**Targeted plasma metabolome of healthy adults and COVID-19 convalescents with sustained or rapidly faded antibodies**

Fasting blood plasma was collected from healthy adults and from people who had recovered from COVID-19, sampled 60 to 100 days after symptom onset. The convalescents were split by an anti-SARS-CoV-2 RBD IgG ELISA into those who still carried antibodies and those whose antibodies had already fallen below the detection cutoff. Metabolites were measured by a derivatization-based targeted LC-MS/MS panel calibrated against standards, giving absolute concentrations.

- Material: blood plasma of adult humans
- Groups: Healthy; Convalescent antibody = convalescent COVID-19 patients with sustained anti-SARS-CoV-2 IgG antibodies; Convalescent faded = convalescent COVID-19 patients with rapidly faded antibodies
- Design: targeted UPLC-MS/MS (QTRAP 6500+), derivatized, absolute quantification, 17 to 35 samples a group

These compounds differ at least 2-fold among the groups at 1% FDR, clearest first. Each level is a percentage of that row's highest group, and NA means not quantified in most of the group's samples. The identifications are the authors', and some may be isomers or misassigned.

compound,Healthy,Convalescent antibody,Convalescent faded
Glycyl-proline,17,58,100
Shikimic acid,100,50,23
CAR 18:2,100,64,44
CAR 18:1,100,79,45
AMP,38,66,100
CAR 18:0,100,75,46
3-Indolepropionic acid,100,20,50
4-Hydroxyphenylacetic acid,46,100,40
Ribulose,46,69,100

The dipeptide glycyl-proline rises stepwise from healthy plasma to convalescents with antibodies and is highest in those whose antibodies faded. The long-chain acylcarnitines CAR 18:0, 18:1 and 18:2 are highest in healthy plasma and lower in both convalescent groups. This is an observational comparison, and the groups may also differ in age, sex, diet or medication history; the gut microbial tryptophan product 3-indolepropionic acid and the dietary or microbial compound shikimic acid are especially sensitive to such factors.